Title: Phosphorylation sites in Staphylococcus aureus wild type, stp and pknB deletion mutants under acid stress

Phosphopeptides were enriched with Fe-NTA from Staphylococcus aureus wild type and from mutants lacking the phosphatase Stp or the kinase PknB after three days in acidified DMEM (pH 5.5), and individual phosphorylation sites were quantified label-free. PknB adds phosphate to serine and threonine residues of target proteins and Stp removes it, so sites controlled by this pair should rise without Stp and fall without PknB.

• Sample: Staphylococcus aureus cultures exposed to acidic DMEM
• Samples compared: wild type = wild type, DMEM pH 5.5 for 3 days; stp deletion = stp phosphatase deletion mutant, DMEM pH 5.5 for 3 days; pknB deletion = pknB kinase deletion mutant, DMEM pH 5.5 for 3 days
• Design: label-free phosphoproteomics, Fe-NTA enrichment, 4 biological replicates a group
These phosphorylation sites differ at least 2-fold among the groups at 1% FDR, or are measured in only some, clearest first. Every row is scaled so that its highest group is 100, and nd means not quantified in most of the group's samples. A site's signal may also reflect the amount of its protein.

• rplS T11 Large ribosomal subunit protein bL19 [Q2FZ42] | wild type = 2, stp deletion = 100, pknB deletion = <1
• SAOUHSC_01855 T151 UPF0478 protein SAOUHSC_01855 [Q2G247] | wild type = 1, stp deletion = 100, pknB deletion = <1
• SAOUHSC_02152 T280 ABC transporter, ATP-binding protein, putative [Q2FWW9] | wild type = <1, stp deletion = 100, pknB deletion = nd
• accD T239 Acetyl-coenzyme A carboxylase carboxyl transferase subunit beta [Q2FXM6] | wild type = <1, stp deletion = 100, pknB deletion = nd
• accD T250 Acetyl-coenzyme A carboxylase carboxyl transferase subunit beta [Q2FXM6] | wild type = <1, stp deletion = 100, pknB deletion = nd
• SAOUHSC_01027 T8 DUF697 domain-containing protein [Q2FZH7] | wild type = <1, stp deletion = 100, pknB deletion = nd
• ftsZ T333 Cell division protein FtsZ [Q2FZ89] | wild type = 1, stp deletion = 100, pknB deletion = 1
• SAOUHSC_01730 T52 UPF0337 protein SAOUHSC_01730 [Q2FXV1] | wild type = 1, stp deletion = 100, pknB deletion = nd
• SAOUHSC_00690 T55 Uncharacterized protein [Q2G0B5] | wild type = 1, stp deletion = 100, pknB deletion = nd
• SAOUHSC_02390 T330 Lytic regulatory protein, putative [Q2FWA8] | wild type = 1, stp deletion = 100, pknB deletion = nd
• rpsC T176 Small ribosomal subunit protein uS3 [Q2FW12] | wild type = 2, stp deletion = 100, pknB deletion = nd
• rpsP T70 Small ribosomal subunit protein bS16 [Q2FZ45] | wild type = 3, stp deletion = 100, pknB deletion = nd
• mntH T8 Divalent metal cation transporter MntH [Q2G2G3] | wild type = 2, stp deletion = 100, pknB deletion = nd
• SAOUHSC_01187 T230 Non-specific serine/threonine protein kinase [Q2FZ64] | wild type = 3, stp deletion = 100, pknB deletion = nd
• SAOUHSC_01819 T157 Putative universal stress protein SAOUHSC_01819 [Q2FXL6] | wild type = 2, stp deletion = 100, pknB deletion = 1
• fusA T43 Elongation factor G [Q2G0N1] | wild type = 2, stp deletion = 100, pknB deletion = 2
• yidC T281 Membrane protein insertase YidC [Q2FWG4] | wild type = 2, stp deletion = 100, pknB deletion = nd
• rplA T217 Large ribosomal subunit protein uL1 [Q2G0P0] | wild type = 5, stp deletion = 100, pknB deletion = nd
• SAOUHSC_01187 T288 Non-specific serine/threonine protein kinase [Q2FZ64] | wild type = 8, stp deletion = 100, pknB deletion = nd
• SAOUHSC_01969 T38 YtxH domain-containing protein [Q2G2T0] | wild type = 13, stp deletion = 100, pknB deletion = 8
• SAOUHSC_01058 T559 GTP-binding protein TypA, putative [Q2G1Y6] | wild type = 6, stp deletion = 100, pknB deletion = nd
• rpsL T3 Small ribosomal subunit protein uS12 [P0A0H0] | wild type = 5, stp deletion = 100, pknB deletion = nd
• ftsZ S338 Cell division protein FtsZ [Q2FZ89] | wild type = 4, stp deletion = 100, pknB deletion = nd
• SAOUHSC_00845 T22 UPF0337 protein SAOUHSC_00845 [Q2FZY9] | wild type = 6, stp deletion = 100, pknB deletion = 4
• gpsB T75 Cell cycle protein GpsB [Q2FYI5] | wild type = 38, stp deletion = 100, pknB deletion = 8
• gpsB T21 Cell cycle protein GpsB [Q2FYI5] | wild type = 6, stp deletion = 100, pknB deletion = nd
• SAOUHSC_02390 T331 Lytic regulatory protein, putative [Q2FWA8] | wild type = 3, stp deletion = 100, pknB deletion = nd
• guaB T308 Inosine-5'-monophosphate dehydrogenase [Q2G0Y7] | wild type = 25, stp deletion = 100, pknB deletion = 17
• floA T309 Flotillin-like protein FloA [Q2FXZ9] | wild type = nd, stp deletion = 100, pknB deletion = 13
• asp23 T16 Alkaline shock protein 23 [Q2FW66] | wild type = 22, stp deletion = 100, pknB deletion = 13
• SAOUHSC_00326 T11 Deferrochelatase/peroxidase [Q2G130] | wild type = 29, stp deletion = 6, pknB deletion = 100
• tuf T34 Elongation factor Tu [Q2G0N0] | wild type = 15, stp deletion = 100, pknB deletion = 18
• SAOUHSC_01050 S306 DUF4064 domain-containing protein [Q2G2G6] | wild type = 15, stp deletion = 100, pknB deletion = nd
• SAOUHSC_02033 T53 Phage tape measure protein [Q2FX65] | wild type = 50, stp deletion = 17, pknB deletion = 100
• tig T400 Trigger factor [Q2FXQ6] | wild type = 11, stp deletion = 100, pknB deletion = nd
• asp23 T43 Alkaline shock protein 23 [Q2FW66] | wild type = 12, stp deletion = 100, pknB deletion = nd
• ftsZ T177 Cell division protein FtsZ [Q2FZ89] | wild type = 17, stp deletion = 100, pknB deletion = 19
• rplC S161 Large ribosomal subunit protein uL3 [Q2FW06] | wild type = 27, stp deletion = 100, pknB deletion = 24
• SAOUHSC_01869 T125 YtxH domain-containing protein [Q2FXH8] | wild type = 19, stp deletion = 100, pknB deletion = 17
• groES T27 Co-chaperonin GroES [Q2FWN3] | wild type = 15, stp deletion = 100, pknB deletion = nd
• ftsZ T329 Cell division protein FtsZ [Q2FZ89] | wild type = nd, stp deletion = 100, pknB deletion = 12
• ftsZ S176 Cell division protein FtsZ [Q2FZ89] | wild type = 20, stp deletion = 100, pknB deletion = nd
• udk T56 Uridine kinase [Q2FXW6] | wild type = 25, stp deletion = 100, pknB deletion = nd
• SAOUHSC_01490 T4 DNA-binding protein HU, putative [Q2FYG2] | wild type = 100, stp deletion = 59, pknB deletion = 20
• SAOUHSC_02681 Y886 Nitrate reductase (quinone) [Q2FVM1] | wild type = 21, stp deletion = 100, pknB deletion = 83
• glyA Y51 Serine hydroxymethyltransferase [Q2FWE5] | wild type = 100, stp deletion = 30, pknB deletion = 39
• SAOUHSC_01029 T189 Phosphoenolpyruvate-protein phosphotransferase [Q2FZH5] | wild type = 85, stp deletion = 33, pknB deletion = 100
• SAOUHSC_00845 S5 UPF0337 protein SAOUHSC_00845 [Q2FZY9] | wild type = 23, stp deletion = 100, pknB deletion = 23
• fusA S48 Elongation factor G [Q2G0N1] | wild type = 37, stp deletion = 100, pknB deletion = 26
• SAOUHSC_01554 T2 PV83 orf 27-like protein [Q2FYB0] | wild type = 37, stp deletion = 32, pknB deletion = 100
• SAOUHSC_01582 Y133 Bacteriophage integrase [Q2FY83] | wild type = 22, stp deletion = 24, pknB deletion = 100
• SAOUHSC_01199 T2 3-oxoacyl-[acyl-carrier-protein] reductase [Q2FZ53] | wild type = 100, stp deletion = 53, pknB deletion = 32
• SAOUHSC_00115 Y225 Non-specific protein-tyrosine kinase [Q2G1K7] | wild type = 28, stp deletion = 56, pknB deletion = 100
• SAOUHSC_01554 Y10 PV83 orf 27-like protein [Q2FYB0] | wild type = 37, stp deletion = 31, pknB deletion = 100
• SAOUHSC_01855 Y157 UPF0478 protein SAOUHSC_01855 [Q2G247] | wild type = 100, stp deletion = 26, pknB deletion = nd
• SAOUHSC_01214 T148 Ribosome biogenesis GTPase A [Q2FZ39] | wild type = 24, stp deletion = 100, pknB deletion = nd
• mnmG Y547 tRNA uridine 5-carboxymethylaminomethyl modification enzyme MnmG [Q2FUQ3] | wild type = 84, stp deletion = 38, pknB deletion = 100
• tdcB S341 L-threonine dehydratase catabolic TdcB [Q2FYJ3] | wild type = 31, stp deletion = 100, pknB deletion = nd
• folD S190 Bifunctional protein FolD [Q2FZJ6] | wild type = 95, stp deletion = 36, pknB deletion = 100
• fusA S6 Elongation factor G [Q2G0N1] | wild type = 100, stp deletion = 50, pknB deletion = 33
• SAOUHSC_02577 S89 Putative 2-hydroxyacid dehydrogenase SAOUHSC_02577 [Q2FVW4] | wild type = 100, stp deletion = 31, pknB deletion = 80
• SAOUHSC_01855 S103 UPF0478 protein SAOUHSC_01855 [Q2G247] | wild type = 43, stp deletion = 100, pknB deletion = 37
• acpP S74 Acyl carrier protein [Q2FZ51] | wild type = 39, stp deletion = 100, pknB deletion = 44
• rnr S174 Ribonuclease R [Q2G024] | wild type = 100, stp deletion = 37, pknB deletion = 92
• rpsM S84 Small ribosomal subunit protein uS13 [Q2FW30] | wild type = 47, stp deletion = 100, pknB deletion = 47
• dnaK S66 Chaperone protein DnaK [Q2FXZ2] | wild type = 100, stp deletion = 41, pknB deletion = 66
• leuS S232 Leucine--tRNA ligase [Q2FXH2] | wild type = 71, stp deletion = 40, pknB deletion = 100
• rplS S68 Large ribosomal subunit protein bL19 [Q2FZ42] | wild type = 84, stp deletion = 41, pknB deletion = 100
• secY S256 Protein translocase subunit SecY [O08387] | wild type = 42, stp deletion = 100, pknB deletion = 44
• SAOUHSC_00555 S111 Hydrolase, haloacid dehalogenase-like [Q2G0K5] | wild type = 100, stp deletion = 47, pknB deletion = 59
• tig T404 Trigger factor [Q2FXQ6] | wild type = 43, stp deletion = 100, pknB deletion = 45
• SAOUHSC_01158 T4 DivIVA domain-containing protein [Q2FZ83] | wild type = 100, stp deletion = 45, pknB deletion = 73
• sarA S106 Transcriptional regulator SarA [Q2G2U9] | wild type = 88, stp deletion = 47, pknB deletion = 100

Many threonine sites, on ribosomal proteins, elongation factor G, FtsZ, GpsB, acetyl-CoA carboxylase subunit AccD and YidC, are strongly elevated in the stp mutant and close to baseline in wild type and the pknB mutant, consistent with sites that Stp normally dephosphorylates. Sites on the kinase SAOUHSC_01187 itself were not detected in the pknB mutant. Site intensities are not corrected for the abundance of the parent protein.